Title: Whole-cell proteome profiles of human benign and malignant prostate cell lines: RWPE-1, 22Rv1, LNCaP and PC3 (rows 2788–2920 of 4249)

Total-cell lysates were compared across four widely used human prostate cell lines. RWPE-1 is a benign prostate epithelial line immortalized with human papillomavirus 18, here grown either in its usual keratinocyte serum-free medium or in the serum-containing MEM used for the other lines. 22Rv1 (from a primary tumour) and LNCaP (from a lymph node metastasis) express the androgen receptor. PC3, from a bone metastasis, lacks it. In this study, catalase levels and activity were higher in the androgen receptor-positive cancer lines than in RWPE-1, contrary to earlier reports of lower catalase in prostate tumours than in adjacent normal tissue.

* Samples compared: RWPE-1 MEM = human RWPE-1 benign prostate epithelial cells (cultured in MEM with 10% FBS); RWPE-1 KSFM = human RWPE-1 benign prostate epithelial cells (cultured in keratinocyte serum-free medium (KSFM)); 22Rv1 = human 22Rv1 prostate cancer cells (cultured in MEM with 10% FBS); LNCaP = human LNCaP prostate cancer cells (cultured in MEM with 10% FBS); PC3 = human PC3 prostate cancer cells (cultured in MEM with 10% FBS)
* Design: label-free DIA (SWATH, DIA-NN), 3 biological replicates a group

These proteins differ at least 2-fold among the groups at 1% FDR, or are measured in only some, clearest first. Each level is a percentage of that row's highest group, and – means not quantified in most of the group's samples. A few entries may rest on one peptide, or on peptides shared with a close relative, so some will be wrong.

* LPIN3	RWPE-1 MEM = 79, RWPE-1 KSFM = 64, 22Rv1 = 41, LNCaP = 34, PC3 = 100
* SAR1B	RWPE-1 MEM = 98, RWPE-1 KSFM = 87, 22Rv1 = 56, LNCaP = 100, PC3 = 46
* PATL1	RWPE-1 MEM = 86, RWPE-1 KSFM = 82, 22Rv1 = 72, LNCaP = 44, PC3 = 100
* NPC2	RWPE-1 MEM = 48, RWPE-1 KSFM = 41, 22Rv1 = 100, LNCaP = 76, PC3 = 43
* AMZ2	RWPE-1 MEM = 37, RWPE-1 KSFM = 59, 22Rv1 = 65, LNCaP = 100, PC3 = 70
* EPS8	RWPE-1 MEM = 42, RWPE-1 KSFM = 43, 22Rv1 = 75, LNCaP = 40, PC3 = 100
* XRCC1	RWPE-1 MEM = 62, RWPE-1 KSFM = 73, 22Rv1 = 100, LNCaP = 56, PC3 = 44
* SEPTIN8	RWPE-1 MEM = 100, RWPE-1 KSFM = 87, 22Rv1 = 89, LNCaP = 46, PC3 = 69
* MTERF1	RWPE-1 MEM = 56, RWPE-1 KSFM = 62, 22Rv1 = 100, LNCaP = 75, PC3 = 28
* XRCC5	RWPE-1 MEM = 66, RWPE-1 KSFM = 74, 22Rv1 = 94, LNCaP = 100, PC3 = 50
* YIPF6	RWPE-1 MEM = 51, RWPE-1 KSFM = 45, 22Rv1 = 49, LNCaP = 92, PC3 = 100
* CTDP1	RWPE-1 MEM = 50, RWPE-1 KSFM = 42, 22Rv1 = 100, LNCaP = 66, PC3 = 94
* BCAP31	RWPE-1 MEM = 52, RWPE-1 KSFM = 45, 22Rv1 = 62, LNCaP = 82, PC3 = 100
* SCARB2	RWPE-1 MEM = 64, RWPE-1 KSFM = 44, 22Rv1 = 65, LNCaP = 100, PC3 = 90
* PYCARD	RWPE-1 MEM = 100, RWPE-1 KSFM = 95, 22Rv1 = –, LNCaP = –, PC3 = 25
* WBP4	RWPE-1 MEM = 89, RWPE-1 KSFM = 100, 22Rv1 = 38, LNCaP = 40, PC3 = 28
* DFFB	RWPE-1 MEM = 38, RWPE-1 KSFM = 33, 22Rv1 = 70, LNCaP = 100, PC3 = 62
* COMTD1	RWPE-1 MEM = 99, RWPE-1 KSFM = 100, 22Rv1 = 80, LNCaP = 79, PC3 = 44
* EXTL2	RWPE-1 MEM = –, RWPE-1 KSFM = 41, 22Rv1 = 21, LNCaP = 100, PC3 = 25
* PRPSAP1	RWPE-1 MEM = 45, RWPE-1 KSFM = 52, 22Rv1 = 62, LNCaP = 67, PC3 = 100
* ABCC4	RWPE-1 MEM = 31, RWPE-1 KSFM = 56, 22Rv1 = 28, LNCaP = 21, PC3 = 100
* ARHGAP18	RWPE-1 MEM = 74, RWPE-1 KSFM = 66, 22Rv1 = 35, LNCaP = 100, PC3 = 85
* NSMCE3	RWPE-1 MEM = 100, RWPE-1 KSFM = 92, 22Rv1 = 65, LNCaP = 83, PC3 = 42
* CBX1	RWPE-1 MEM = 53, RWPE-1 KSFM = 69, 22Rv1 = 39, LNCaP = 41, PC3 = 100
* OCIAD1	RWPE-1 MEM = 64, RWPE-1 KSFM = 64, 22Rv1 = 55, LNCaP = 100, PC3 = 46
* SLC35D1	RWPE-1 MEM = 96, RWPE-1 KSFM = 100, 22Rv1 = 28, LNCaP = –, PC3 = 29
* HSPA4	RWPE-1 MEM = 86, RWPE-1 KSFM = 100, 22Rv1 = 57, LNCaP = 72, PC3 = 50
* DUSP11	RWPE-1 MEM = 100, RWPE-1 KSFM = 89, 22Rv1 = 43, LNCaP = –, PC3 = 32
* LENG9	RWPE-1 MEM = 28, RWPE-1 KSFM = 35, 22Rv1 = 42, LNCaP = 100, PC3 = 36
* RALGPS2	RWPE-1 MEM = 26, RWPE-1 KSFM = 20, 22Rv1 = 100, LNCaP = –, PC3 = 64
* RAB1B	RWPE-1 MEM = 49, RWPE-1 KSFM = 47, 22Rv1 = 72, LNCaP = 56, PC3 = 100
* SHARPIN	RWPE-1 MEM = 34, RWPE-1 KSFM = 27, 22Rv1 = 33, LNCaP = 41, PC3 = 100
* SCAF4	RWPE-1 MEM = 93, RWPE-1 KSFM = 100, 22Rv1 = 59, LNCaP = 48, PC3 = 66
* FN3KRP	RWPE-1 MEM = 45, RWPE-1 KSFM = 49, 22Rv1 = 80, LNCaP = 65, PC3 = 100
* PARG	RWPE-1 MEM = 43, RWPE-1 KSFM = 56, 22Rv1 = 52, LNCaP = 64, PC3 = 100
* LRSAM1	RWPE-1 MEM = 75, RWPE-1 KSFM = 77, 22Rv1 = 65, LNCaP = 100, PC3 = 44
* ELF2	RWPE-1 MEM = 94, RWPE-1 KSFM = 81, 22Rv1 = 100, LNCaP = 75, PC3 = 24
* GINS2	RWPE-1 MEM = 36, RWPE-1 KSFM = 41, 22Rv1 = 100, LNCaP = 69, PC3 = 38
* ZNF346	RWPE-1 MEM = 100, RWPE-1 KSFM = 91, 22Rv1 = 33, LNCaP = 49, PC3 = 63
* LPAR2	RWPE-1 MEM = –, RWPE-1 KSFM = 20, 22Rv1 = –, LNCaP = 93, PC3 = 100
* SHPK	RWPE-1 MEM = 72, RWPE-1 KSFM = 74, 22Rv1 = 47, LNCaP = 88, PC3 = 100
* NFYC	RWPE-1 MEM = 86, RWPE-1 KSFM = 77, 22Rv1 = 62, LNCaP = 100, PC3 = 46
* CTDSPL2	RWPE-1 MEM = 79, RWPE-1 KSFM = 77, 22Rv1 = 46, LNCaP = 45, PC3 = 100
* NTHL1	RWPE-1 MEM = 49, RWPE-1 KSFM = 65, 22Rv1 = 100, LNCaP = 97, PC3 = 35
* GAK	RWPE-1 MEM = 54, RWPE-1 KSFM = 46, 22Rv1 = 92, LNCaP = 99, PC3 = 100
* PDCD10	RWPE-1 MEM = 100, RWPE-1 KSFM = 90, 22Rv1 = 81, LNCaP = 45, PC3 = 91
* PFKFB4	RWPE-1 MEM = –, RWPE-1 KSFM = –, 22Rv1 = 33, LNCaP = 35, PC3 = 100
* HYI	RWPE-1 MEM = 29, RWPE-1 KSFM = 42, 22Rv1 = 100, LNCaP = –, PC3 = 33
* NUDCD1	RWPE-1 MEM = 89, RWPE-1 KSFM = 100, 22Rv1 = 90, LNCaP = 49, PC3 = 97
* CLCN3	RWPE-1 MEM = 62, RWPE-1 KSFM = 52, 22Rv1 = 48, LNCaP = 100, PC3 = 83
* AK6	RWPE-1 MEM = 73, RWPE-1 KSFM = 92, 22Rv1 = 48, LNCaP = 100, PC3 = 55
* UQCRFS1	RWPE-1 MEM = 89, RWPE-1 KSFM = 100, 22Rv1 = 94, LNCaP = 76, PC3 = 46
* GMPR	RWPE-1 MEM = 36, RWPE-1 KSFM = 47, 22Rv1 = 100, LNCaP = –, PC3 = 56
* NOP56	RWPE-1 MEM = 84, RWPE-1 KSFM = 100, 22Rv1 = 47, LNCaP = 89, PC3 = 51
* TDG	RWPE-1 MEM = 65, RWPE-1 KSFM = 61, 22Rv1 = 100, LNCaP = 80, PC3 = 32
* GDPGP1	RWPE-1 MEM = 49, RWPE-1 KSFM = 48, 22Rv1 = 69, LNCaP = 100, PC3 = 49
* PACSIN2	RWPE-1 MEM = 45, RWPE-1 KSFM = 51, 22Rv1 = 59, LNCaP = 100, PC3 = 61
* MRPS21	RWPE-1 MEM = 41, RWPE-1 KSFM = 63, 22Rv1 = 75, LNCaP = 100, PC3 = 66
* MTFMT	RWPE-1 MEM = 34, RWPE-1 KSFM = 42, 22Rv1 = 44, LNCaP = 100, PC3 = 51
* CXADR	RWPE-1 MEM = 100, RWPE-1 KSFM = 85, 22Rv1 = 55, LNCaP = 38, PC3 = –
* TMEM70	RWPE-1 MEM = 45, RWPE-1 KSFM = 46, 22Rv1 = 59, LNCaP = 100, PC3 = 54
* GINS1	RWPE-1 MEM = 36, RWPE-1 KSFM = 43, 22Rv1 = 100, LNCaP = 67, PC3 = 38
* STK39	RWPE-1 MEM = 82, RWPE-1 KSFM = 94, 22Rv1 = 53, LNCaP = 100, PC3 = 47
* TOM1L1	RWPE-1 MEM = 96, RWPE-1 KSFM = 90, 22Rv1 = 40, LNCaP = 100, PC3 = 70
* NSUN4	RWPE-1 MEM = 59, RWPE-1 KSFM = 85, 22Rv1 = 72, LNCaP = 100, PC3 = 46
* ACBD5	RWPE-1 MEM = 63, RWPE-1 KSFM = 50, 22Rv1 = 100, LNCaP = 83, PC3 = 47
* TBC1D20	RWPE-1 MEM = 39, RWPE-1 KSFM = 33, 22Rv1 = 47, LNCaP = 69, PC3 = 100
* TMPPE	RWPE-1 MEM = 55, RWPE-1 KSFM = 38, 22Rv1 = 72, LNCaP = 94, PC3 = 100
* ATXN7L3B	RWPE-1 MEM = 33, RWPE-1 KSFM = 33, 22Rv1 = 94, LNCaP = 100, PC3 = –
* ARMT1	RWPE-1 MEM = 100, RWPE-1 KSFM = 87, 22Rv1 = 70, LNCaP = 93, PC3 = 39
* SERF2	RWPE-1 MEM = 92, RWPE-1 KSFM = 41, 22Rv1 = 81, LNCaP = 33, PC3 = 100
* CALCOCO2	RWPE-1 MEM = 46, RWPE-1 KSFM = 31, 22Rv1 = 27, LNCaP = 39, PC3 = 100
* NDUFA8	RWPE-1 MEM = 40, RWPE-1 KSFM = 50, 22Rv1 = 61, LNCaP = 100, PC3 = 55
* PTCD2	RWPE-1 MEM = 30, RWPE-1 KSFM = 48, 22Rv1 = 43, LNCaP = 100, PC3 = 68
* HECTD1	RWPE-1 MEM = 100, RWPE-1 KSFM = 56, 22Rv1 = 80, LNCaP = 47, PC3 = 100
* C17orf75	RWPE-1 MEM = 55, RWPE-1 KSFM = 53, 22Rv1 = 91, LNCaP = 100, PC3 = 47
* CLASP2	RWPE-1 MEM = 44, RWPE-1 KSFM = 44, 22Rv1 = 73, LNCaP = 100, PC3 = 100
* BRI3BP	RWPE-1 MEM = 52, RWPE-1 KSFM = 51, 22Rv1 = 100, LNCaP = 89, PC3 = 44
* ATG16L1	RWPE-1 MEM = 66, RWPE-1 KSFM = 73, 22Rv1 = 46, LNCaP = 49, PC3 = 100
* NCSTN	RWPE-1 MEM = 100, RWPE-1 KSFM = 46, 22Rv1 = 96, LNCaP = 92, PC3 = 77
* SMPDL3B	RWPE-1 MEM = –, RWPE-1 KSFM = –, 22Rv1 = 33, LNCaP = 100, PC3 = 46
* MSH3	RWPE-1 MEM = 94, RWPE-1 KSFM = 100, 22Rv1 = –, LNCaP = –, PC3 = 43
* CD2BP2	RWPE-1 MEM = 78, RWPE-1 KSFM = 48, 22Rv1 = 99, LNCaP = 100, PC3 = 58
* EIF5	RWPE-1 MEM = 59, RWPE-1 KSFM = 76, 22Rv1 = 44, LNCaP = 63, PC3 = 100
* RAD18	RWPE-1 MEM = 28, RWPE-1 KSFM = 24, 22Rv1 = 90, LNCaP = 55, PC3 = 100
* LAMB1	RWPE-1 MEM = 58, RWPE-1 KSFM = 100, 22Rv1 = 22, LNCaP = –, PC3 = 76
* CCDC9B	RWPE-1 MEM = 33, RWPE-1 KSFM = 32, 22Rv1 = –, LNCaP = –, PC3 = 100
* MPV17L2	RWPE-1 MEM = 39, RWPE-1 KSFM = 39, 22Rv1 = 77, LNCaP = 100, PC3 = 62
* CLDN1	RWPE-1 MEM = 100, RWPE-1 KSFM = 63, 22Rv1 = –, LNCaP = –, PC3 = 35
* APBB2	RWPE-1 MEM = 46, RWPE-1 KSFM = 56, 22Rv1 = 100, LNCaP = 65, PC3 = 21
* GABARAPL2	RWPE-1 MEM = 100, RWPE-1 KSFM = 50, 22Rv1 = 91, LNCaP = 38, PC3 = 70
* PGP	RWPE-1 MEM = 49, RWPE-1 KSFM = 59, 22Rv1 = 96, LNCaP = 100, PC3 = 55
* TSEN34	RWPE-1 MEM = 55, RWPE-1 KSFM = 47, 22Rv1 = 95, LNCaP = 100, PC3 = 60
* TMEM63B	RWPE-1 MEM = 88, RWPE-1 KSFM = 78, 22Rv1 = 77, LNCaP = 43, PC3 = 100
* RAC3	RWPE-1 MEM = 36, RWPE-1 KSFM = 51, 22Rv1 = 76, LNCaP = 100, PC3 = 54
* SLC35A2	RWPE-1 MEM = 88, RWPE-1 KSFM = 67, 22Rv1 = 34, LNCaP = 72, PC3 = 100
* SPTLC1	RWPE-1 MEM = 100, RWPE-1 KSFM = 91, 22Rv1 = 62, LNCaP = 46, PC3 = 81
* UBE2V2	RWPE-1 MEM = 70, RWPE-1 KSFM = 75, 22Rv1 = 100, LNCaP = 80, PC3 = 47
* CSRP2	RWPE-1 MEM = 45, RWPE-1 KSFM = 38, 22Rv1 = 100, LNCaP = –, PC3 = 78
* LNPK	RWPE-1 MEM = 59, RWPE-1 KSFM = 63, 22Rv1 = 43, LNCaP = 46, PC3 = 100
* RNASEL	RWPE-1 MEM = 100, RWPE-1 KSFM = 46, 22Rv1 = 42, LNCaP = 27, PC3 = –
* ITCH	RWPE-1 MEM = 84, RWPE-1 KSFM = 66, 22Rv1 = 47, LNCaP = 47, PC3 = 100
* WWTR1	RWPE-1 MEM = 32, RWPE-1 KSFM = 26, 22Rv1 = –, LNCaP = –, PC3 = 100
* EPB41L5	RWPE-1 MEM = 63, RWPE-1 KSFM = 68, 22Rv1 = 48, LNCaP = 100, PC3 = 33
* RNF25	RWPE-1 MEM = 55, RWPE-1 KSFM = 43, 22Rv1 = 35, LNCaP = 47, PC3 = 100
* PKP4	RWPE-1 MEM = 57, RWPE-1 KSFM = 79, 22Rv1 = 64, LNCaP = 100, PC3 = 38
* SIDT2	RWPE-1 MEM = 40, RWPE-1 KSFM = 35, 22Rv1 = 36, LNCaP = 69, PC3 = 100
* ADPRS	RWPE-1 MEM = 56, RWPE-1 KSFM = 60, 22Rv1 = 46, LNCaP = 100, PC3 = 88
* SLC25A6	RWPE-1 MEM = 51, RWPE-1 KSFM = 50, 22Rv1 = 80, LNCaP = 100, PC3 = 63
* HOOK1	RWPE-1 MEM = 95, RWPE-1 KSFM = 94, 22Rv1 = 100, LNCaP = 94, PC3 = 50
* SLC9A7	RWPE-1 MEM = 54, RWPE-1 KSFM = –, 22Rv1 = –, LNCaP = 34, PC3 = 100
* LSR	RWPE-1 MEM = 100, RWPE-1 KSFM = 47, 22Rv1 = 67, LNCaP = 91, PC3 = 66
* BCAS3	RWPE-1 MEM = 66, RWPE-1 KSFM = 49, 22Rv1 = 36, LNCaP = 49, PC3 = 100
* PDHB	RWPE-1 MEM = 50, RWPE-1 KSFM = 61, 22Rv1 = 77, LNCaP = 100, PC3 = 69
* RWDD4	RWPE-1 MEM = 77, RWPE-1 KSFM = 100, 22Rv1 = 85, LNCaP = 41, PC3 = 53
* PLD2	RWPE-1 MEM = 100, RWPE-1 KSFM = 52, 22Rv1 = 31, LNCaP = 31, PC3 = 66
* INTS15	RWPE-1 MEM = 71, RWPE-1 KSFM = 100, 22Rv1 = 46, LNCaP = 28, PC3 = 37
* GLS2	RWPE-1 MEM = 23, RWPE-1 KSFM = 48, 22Rv1 = 100, LNCaP = 73, PC3 = –
* PPFIBP2	RWPE-1 MEM = 46, RWPE-1 KSFM = 36, 22Rv1 = –, LNCaP = 100, PC3 = –
* HDAC8	RWPE-1 MEM = 75, RWPE-1 KSFM = 74, 22Rv1 = 83, LNCaP = 32, PC3 = 100
* DENND3	RWPE-1 MEM = 39, RWPE-1 KSFM = 31, 22Rv1 = –, LNCaP = –, PC3 = 100
* ELP3	RWPE-1 MEM = 50, RWPE-1 KSFM = 61, 22Rv1 = 100, LNCaP = 60, PC3 = 67
* RAB4B	RWPE-1 MEM = 46, RWPE-1 KSFM = 36, 22Rv1 = 100, LNCaP = 92, PC3 = 100
* DCP2	RWPE-1 MEM = 49, RWPE-1 KSFM = 55, 22Rv1 = 96, LNCaP = 100, PC3 = 39
* BHLHA15	RWPE-1 MEM = 27, RWPE-1 KSFM = 33, 22Rv1 = 38, LNCaP = 100, PC3 = –
* BRD7	RWPE-1 MEM = 52, RWPE-1 KSFM = 55, 22Rv1 = 84, LNCaP = 100, PC3 = 34
* CYFIP1	RWPE-1 MEM = 100, RWPE-1 KSFM = 94, 22Rv1 = 78, LNCaP = 44, PC3 = 82
* TINAGL1	RWPE-1 MEM = 100, RWPE-1 KSFM = 36, 22Rv1 = –, LNCaP = –, PC3 = –
* CELF3	RWPE-1 MEM = 100, RWPE-1 KSFM = 96, 22Rv1 = 56, LNCaP = 33, PC3 = 56
* TBPL1	RWPE-1 MEM = 64, RWPE-1 KSFM = 78, 22Rv1 = 100, LNCaP = 90, PC3 = 44
* PRPF38B	RWPE-1 MEM = 96, RWPE-1 KSFM = 100, 22Rv1 = 55, LNCaP = 54, PC3 = 43
* DCAF1	RWPE-1 MEM = 48, RWPE-1 KSFM = 64, 22Rv1 = 84, LNCaP = 42, PC3 = 100
* EPN3	RWPE-1 MEM = 96, RWPE-1 KSFM = 98, 22Rv1 = 31, LNCaP = 100, PC3 = 89